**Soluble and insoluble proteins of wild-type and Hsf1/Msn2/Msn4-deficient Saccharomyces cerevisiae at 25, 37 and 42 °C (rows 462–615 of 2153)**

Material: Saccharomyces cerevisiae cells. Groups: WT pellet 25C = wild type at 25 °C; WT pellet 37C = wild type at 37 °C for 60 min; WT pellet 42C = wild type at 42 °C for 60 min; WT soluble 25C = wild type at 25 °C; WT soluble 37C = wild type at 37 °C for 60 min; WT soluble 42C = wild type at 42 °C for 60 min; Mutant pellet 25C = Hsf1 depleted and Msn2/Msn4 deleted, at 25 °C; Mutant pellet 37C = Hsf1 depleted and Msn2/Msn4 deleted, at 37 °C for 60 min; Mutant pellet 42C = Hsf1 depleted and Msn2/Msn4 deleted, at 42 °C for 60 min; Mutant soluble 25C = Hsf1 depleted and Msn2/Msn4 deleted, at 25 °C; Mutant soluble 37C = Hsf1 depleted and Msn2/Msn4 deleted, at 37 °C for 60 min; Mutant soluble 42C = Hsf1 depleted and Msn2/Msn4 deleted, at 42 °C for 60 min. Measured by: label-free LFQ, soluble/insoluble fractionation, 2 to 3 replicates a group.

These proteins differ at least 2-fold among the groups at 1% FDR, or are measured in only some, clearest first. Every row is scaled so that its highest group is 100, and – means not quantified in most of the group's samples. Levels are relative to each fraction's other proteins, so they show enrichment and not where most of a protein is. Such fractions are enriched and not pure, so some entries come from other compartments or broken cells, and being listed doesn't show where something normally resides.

gene	description	WT pellet 25C	WT pellet 37C	WT pellet 42C	WT soluble 25C	WT soluble 37C	WT soluble 42C	Mutant pellet 25C	Mutant pellet 37C	Mutant pellet 42C	Mutant soluble 25C	Mutant soluble 37C	Mutant soluble 42C
ADE8	Phosphoribosylglycinamide formyltransferase	19	8	15	57	64	59	15	11	12	60	100	90
QCR8	Cytochrome b-c1 complex subunit 8, mitochondrial	100	89	67	–	–	5	91	42	51	–	–	–
SCP160	Protein SCP160	39	100	35	17	11	17	46	44	31	15	15	15
HXT2	High-affinity glucose transporter HXT2	87	30	37	–	–	–	100	29	32	3	–	–
TRM82	tRNA (guanine-N(7)-)-methyltransferase non-catalytic subunit TRM82	15	5	13	88	61	100	10	11	16	73	53	78
NUP170	Nucleoporin NUP170	100	76	64	<1	4	–	90	55	37	–	–	2
RPS9A	Small ribosomal subunit protein uS4A	48	100	35	7	8	10	76	49	47	12	13	17
NUP133	Nucleoporin NUP133	100	58	94	22	21	21	84	86	68	26	14	10
YCR090C	UPF0587 protein YCR090C	5	6	–	87	83	84	12	13	8	83	88	100
CDC42	Cell division control protein 42	100	78	81	9	8	15	94	51	81	11	14	15
DLD3	D-2-hydroxyglutarate--pyruvate transhydrogenase DLD3	25	14	21	76	81	83	22	41	55	90	89	100
NPT1	Nicotinate phosphoribosyltransferase	16	8	17	67	66	78	16	31	36	91	85	100
CRN1	Coronin-like protein	21	12	17	74	59	69	20	13	17	76	100	95
YPR172W	Pyridoxamine 5'-phosphate oxidase homolog	5	–	12	39	100	79	–	8	14	40	75	23
UTP7	U3 small nucleolar RNA-associated protein 7	88	42	100	9	5	19	70	46	29	7	7	3
YPT6	GTP-binding protein YPT6	100	96	94	8	–	9	77	88	98	7	–	–
GAS5	1,3-beta-glucanosyltransferase GAS5	85	87	59	14	18	22	100	63	77	19	21	20
GSP1	GTP-binding nuclear protein GSP1/CNR1	29	18	18	87	70	96	22	17	18	88	86	100
PIN4	RNA-binding protein PIN4	12	5	18	73	99	72	6	7	8	79	94	100
HAS1	ATP-dependent RNA helicase HAS1	100	87	68	26	19	27	97	48	55	24	17	13
SWA2	Auxilin-like clathrin uncoating factor SWA2	8	7	18	54	56	55	6	27	36	43	100	32
SDH5	Succinate dehydrogenase assembly factor 2, mitochondrial	–	5	–	50	100	71	–	7	–	84	93	60
CCP1	Cytochrome c peroxidase, mitochondrial	23	17	10	68	90	100	17	10	11	63	80	76
RHO5	GTP-binding protein RHO5	95	100	64	11	9	7	74	60	37	6	6	–
RPL26A	Large ribosomal subunit protein uL24A	67	100	40	6	7	18	83	37	29	11	9	18
AIM21	Altered inheritance of mitochondria protein 21	–	–	–	48	53	55	4	5	–	59	100	79
ENT3	Epsin-3	15	1	12	65	71	58	4	21	28	74	100	56
ASF1	Histone chaperone ASF1	16	6	17	100	76	84	11	11	26	74	86	73
HEM13	Oxygen-dependent coproporphyrinogen-III oxidase	9	21	13	26	100	30	6	18	20	33	61	50
KEX1	Pheromone-processing carboxypeptidase KEX1	79	81	25	11	19	–	100	54	38	7	9	4
PTC2	Protein phosphatase 2C homolog 2	26	11	18	83	59	78	21	21	26	86	74	100
URA5	Orotate phosphoribosyltransferase 1	29	16	22	75	58	65	27	22	23	67	71	100
TSA1	Peroxiredoxin TSA1	14	10	15	49	77	80	14	32	28	51	89	100
HSP30	30 kDa heat shock protein	–	5	100	–	–	4	–	–	–	–	–	–
MID2	Cell wall integrity sensor MID2	70	100	82	8	5	5	62	62	58	–	7	11
MDH1	Malate dehydrogenase, mitochondrial	23	27	29	58	100	93	16	15	18	46	57	54
YOR131C	Uncharacterized hydrolase YOR131C	9	13	48	85	97	37	8	47	82	100	47	39
SRP40	Suppressor protein SRP40	93	66	67	11	11	21	100	59	40	14	16	16
UTP20	U3 small nucleolar RNA-associated protein 20	100	53	82	11	1	1	73	45	38	8	2	4
THR1	Homoserine kinase	26	14	28	68	71	89	23	25	29	85	88	100
ABF2	ARS-binding factor 2, mitochondrial	13	15	11	42	49	69	20	9	6	61	100	76
VMA10	V-type proton ATPase subunit G	26	22	10	100	83	72	24	15	8	67	83	53
DRE2	Fe-S cluster assembly protein DRE2	23	13	14	86	52	34	22	18	48	74	100	71
YOL098C	Uncharacterized protein YOL098C	14	7	15	73	100	63	10	35	33	92	56	67
IMH1	Golgin IMH1	19	14	4	38	63	49	8	15	10	64	100	75
SED5	Integral membrane protein SED5	93	100	80	10	15	15	93	68	60	13	–	9
YDJ1	Mitochondrial protein import protein MAS5	83	70	100	27	29	28	82	58	69	22	13	21
SFT2	Protein transport protein SFT2	81	92	77	8	9	9	100	81	49	5	–	–
LSM6	LSM complex subunit LSM6	12	22	15	89	75	100	22	17	16	91	81	92
CMD1	Calmodulin	17	19	14	77	89	70	17	23	26	82	100	97
ALG9	Alpha-1,2-mannosyltransferase ALG9	81	81	59	–	4	–	100	45	49	–	–	–
ARI1	NADPH-dependent aldehyde reductase ARI1	10	10	28	78	100	54	12	42	62	80	86	29
NUP188	Nucleoporin NUP188	84	61	98	5	26	14	100	68	73	5	11	–
RPS18B/RPS18A	Small ribosomal subunit protein uS13B	88	100	68	21	15	34	73	63	45	24	22	26
PST2	Protoplast secreted protein 2	61	100	62	10	38	26	64	50	49	15	19	22
TDH3	Glyceraldehyde-3-phosphate dehydrogenase 3	20	19	23	55	85	100	17	21	29	61	89	90
HRI1	Protein HRI1	19	13	36	75	81	89	18	61	36	79	88	100
AKR1	Palmitoyltransferase AKR1	92	27	29	–	2	–	100	42	20	–	–	–
RPS24B/RPS24A	Small ribosomal subunit protein eS24B	97	100	70	21	16	31	91	65	52	24	22	30
SHB17	Sedoheptulose 1,7-bisphosphatase	16	13	18	75	85	99	15	35	23	91	100	99
YME2	Mitochondrial escape protein 2	81	82	56	–	5	–	100	64	62	–	–	6
WHI3	Protein WHI3	33	18	78	41	20	11	36	100	87	49	3	5
RIB1	GTP cyclohydrolase-2	–	–	17	30	46	33	4	37	80	32	100	17
PEX14	Peroxisomal membrane protein PEX14	33	100	45	7	3	–	75	41	52	16	8	5
COX13	Cytochrome c oxidase subunit 13, mitochondrial	79	21	43	–	–	–	100	25	23	1	–	–
RPS21B	Small ribosomal subunit protein eS21B	7	22	6	46	100	55	8	7	6	50	32	76
DUG1	Cys-Gly metallodipeptidase DUG1	22	16	25	98	100	93	18	40	35	89	85	100
ORM1	Protein ORM1	89	79	75	–	2	8	100	93	82	–	–	–
CYS3	Cystathionine gamma-lyase	14	12	18	54	83	85	14	27	27	76	92	100
FRA1	Putative Xaa-Pro aminopeptidase FRA1	96	100	67	9	22	10	66	68	47	5	9	6
AOS1	DNA damage tolerance protein RHC31	7	3	17	86	91	74	2	18	19	65	91	100
STT4	Phosphatidylinositol 4-kinase STT4	100	79	79	8	5	–	94	60	44	6	–	–
PXR1	Protein PXR1	100	46	93	12	10	–	96	58	50	12	8	–
MLF3	Protein MLF3	17	11	–	70	100	48	–	30	9	65	92	75
SDC1	COMPASS component SDC1	–	–	–	43	58	64	4	3	–	64	94	100
PRO2	Gamma-glutamyl phosphate reductase	23	14	21	65	70	78	23	19	23	74	95	100
ARO2	Chorismate synthase ARO2	17	10	13	80	71	80	16	27	22	85	76	100
MRT4	Ribosome assembly factor MRT4	100	88	66	40	32	26	98	61	44	36	23	12
CIT1	Citrate synthase, mitochondrial	16	26	32	53	100	99	17	16	31	51	76	75
RDL1	Thiosulfate:glutathione sulfurtransferase	22	30	13	45	100	50	20	11	10	36	40	47
TOM22	Mitochondrial import receptor subunit TOM22	87	100	80	6	7	9	87	71	60	8	9	13
BAT1	Branched-chain-amino-acid aminotransferase, mitochondrial	25	17	26	86	69	89	25	27	32	97	92	100
GIM4	Prefoldin subunit 2	9	7	6	64	50	92	11	11	12	100	89	84
ALD4	Potassium-activated aldehyde dehydrogenase, mitochondrial	28	84	100	45	89	73	17	15	11	23	26	30
TKL1	Transketolase 1	31	18	24	80	89	91	26	34	32	92	91	100
QCR10	Cytochrome b-c1 complex subunit 10, mitochondrial	75	60	61	–	–	–	100	35	40	3	–	–
RTR1	RNA polymerase II subunit B1 CTD phosphatase RTR1	4	–	–	48	51	53	–	11	7	45	100	80
YMR027W	Damage-control phosphatase YMR027W	15	9	8	80	100	65	5	19	17	80	84	100
CDC21	Thymidylate synthase	30	9	25	79	64	69	–	24	52	86	100	81
RBK1	Ribokinase	–	–	–	34	57	100	8	10	9	54	61	95
STE4	Guanine nucleotide-binding protein subunit beta	100	86	69	8	6	9	91	66	75	11	–	–
BCP1	Protein BCP1	14	9	43	80	94	53	13	22	62	100	43	–
RSR1	Ras-related protein RSR1	84	68	76	11	9	13	100	67	75	15	7	24
HAC1	Transcriptional activator HAC1	–	–	3	–	5	4	–	31	43	–	28	100
GIM3	Prefoldin subunit 4	6	–	–	53	39	74	–	–	12	56	66	100
MNP1	Large ribosomal subunit protein bL12m	6	10	4	43	55	50	18	11	9	83	75	100
YGR130C	Uncharacterized protein YGR130C	29	48	24	66	80	100	16	7	4	42	71	74
YBL055C	Deoxyribonuclease Tat-D	11	38	9	100	73	77	7	14	–	97	56	91
ARG7	Arginine biosynthesis bifunctional protein ArgJ, mitochondrial	11	8	20	98	88	100	5	14	23	77	87	89
TY1B-ER1/TY1B-ML2/TY1B-A	Transposon Ty1-ER1 Gag-Pol polyprotein	65	85	39	12	8	–	73	100	50	7	–	–
BFR1	Nuclear segregation protein BFR1	38	100	22	13	12	15	50	54	24	13	21	17
COY1	Protein CASP	60	73	44	13	9	18	76	100	51	17	29	23
RFA3	Replication factor A protein 3	9	5	17	100	96	66	9	11	19	99	93	78
YKL033W-A	Probable pseudouridine-5'-phosphatase YKL033W-A	20	5	96	100	72	19	20	52	81	98	61	–
YML079W	Uncharacterized protein YML079W	6	–	–	56	79	69	–	12	–	60	60	100
MET6	5-methyltetrahydropteroyltriglutamate--homocysteine methyltransferase	21	22	25	49	76	60	31	50	59	79	100	97
THI80	Thiamine pyrophosphokinase	8	5	10	83	81	51	8	10	8	58	57	100
RVS161	Reduced viability upon starvation protein 161	58	72	100	24	14	8	54	89	94	24	10	9
ALD2	Aldehyde dehydrogenase [NAD(P)+] 1	–	5	25	24	100	77	–	32	10	49	49	47
YGL082W	Uncharacterized protein YGL082W	88	100	78	15	14	18	78	66	55	15	22	17
DCW1	Mannan endo-1,6-alpha-mannosidase DCW1	96	92	71	7	–	–	100	70	51	8	9	–
TAE1	Alpha N-terminal protein methyltransferase 1	36	30	100	65	49	22	40	60	71	61	56	6
RPL24A	Large ribosomal subunit protein eL24A	90	100	60	10	19	17	99	63	49	10	10	11
CCC1	Protein CCC1	46	87	72	–	–	–	100	70	70	–	–	4
GRX2	Glutaredoxin-2	21	40	45	60	100	81	13	9	9	66	66	59
INH1	F(1)-ATPase inhibitor IF(1), mitochondrial	14	15	10	54	58	100	15	–	–	64	80	85
STE18	Guanine nucleotide-binding protein subunit gamma	74	81	91	–	6	–	86	100	36	–	–	–
RPS11B/RPS11A	Small ribosomal subunit protein uS17B	90	100	51	22	17	35	84	55	35	21	20	26
TOS7	Uncharacterized membrane protein TOS7	91	42	32	8	7	6	100	90	60	11	19	18
GDA1	Guanosine-diphosphatase	68	72	56	4	5	4	100	42	33	3	–	6
MXR1	Peptide methionine sulfoxide reductase	–	–	5	70	79	80	–	–	9	76	81	100
PHO8	Repressible alkaline phosphatase	40	53	100	–	8	7	61	45	41	8	3	7
YNK1	Nucleoside diphosphate kinase	17	21	23	59	100	80	13	21	20	46	63	64
THO1	Protein THO1	62	92	37	72	75	100	61	44	5	67	99	92
ZIM17	Mitochondrial protein import protein ZIM17	8	9	7	30	45	41	14	9	–	50	59	100
CUB1	Cu(2+) suppressing and bleomycin sensitive protein 1	18	9	26	42	71	68	24	24	26	72	100	86
PEX19	Peroxisomal membrane protein import receptor PEX19	–	4	–	41	43	73	11	12	18	55	100	65
MCY1	Putative mitochondrial cysteine synthase	83	70	58	–	8	4	72	100	61	2	–	16
TSC10	3-ketodihydrosphingosine reductase TSC10	100	30	48	15	–	–	92	73	53	7	–	–
CYM1	Presequence protease, mitochondrial	30	29	52	89	90	37	11	57	100	90	71	12
DAK1	Dihydroxyacetone kinase 1	20	30	37	48	100	74	16	42	30	36	56	41
CSR1	Phosphatidylinositol transfer protein CSR1	79	47	100	27	34	29	64	92	83	23	30	13
CAB4	Phosphopantetheine adenylyltransferase	12	–	15	86	80	75	7	25	6	75	67	100
YER134C	Putative magnesium-dependent phosphatase YER134C	8	9	12	84	89	92	5	21	20	73	100	78
NUP53	Nucleoporin NUP53	95	63	65	–	–	–	100	60	44	–	–	5
HCH1	Hsp90 co-chaperone HCH1	12	22	41	66	100	86	17	22	50	74	64	33
BTN2	Protein BTN2	–	7	100	–	–	1	–	–	–	–	–	–
NOP7	Pescadillo homolog	92	74	66	39	27	28	100	49	54	26	31	10
LIA1	Deoxyhypusine hydroxylase	25	14	85	94	100	73	19	62	98	92	55	47
HYR1	Glutathione peroxidase-like peroxiredoxin HYR1	18	12	9	35	69	76	15	12	7	38	100	74
CLU1	Clustered mitochondria protein 1	70	100	59	24	22	23	74	62	61	24	22	23
TOA2	Transcription initiation factor IIA subunit 2	12	6	6	81	52	79	6	11	–	72	61	100
RPB8	DNA-directed RNA polymerases I, II, and III subunit RPABC3	19	27	8	48	67	69	20	15	20	63	61	100
ARC1	tRNA-aminoacylation cofactor ARC1	27	16	23	72	87	68	23	21	43	80	100	81
PCM1	Phosphoacetylglucosamine mutase	37	7	27	76	76	77	36	24	31	90	99	100
TAL1	Transaldolase	26	21	22	55	78	81	21	32	33	63	100	81
ARG8	Acetylornithine aminotransferase, mitochondrial	29	21	11	66	76	100	16	22	24	70	70	71
ASN2	Asparagine synthetase [glutamine-hydrolyzing] 2	23	12	20	88	95	90	21	26	29	72	87	100
IMD2	Inosine-5'-monophosphate dehydrogenase 2	22	15	22	23	21	28	48	38	42	87	78	100
ATP7	ATP synthase subunit d, mitochondrial	85	72	73	17	18	18	100	56	59	22	21	27
HIS5	Histidinol-phosphate aminotransferase	3	23	31	37	56	49	8	23	21	57	100	76
PUS1	tRNA pseudouridine synthase 1	28	11	38	95	95	99	25	22	53	100	96	100
UTP6	U3 small nucleolar RNA-associated protein 6	100	70	61	14	7	10	72	44	25	13	11	7
RPL20B/RPL20A	Large ribosomal subunit protein eL20B	100	87	49	24	16	32	93	57	30	18	18	23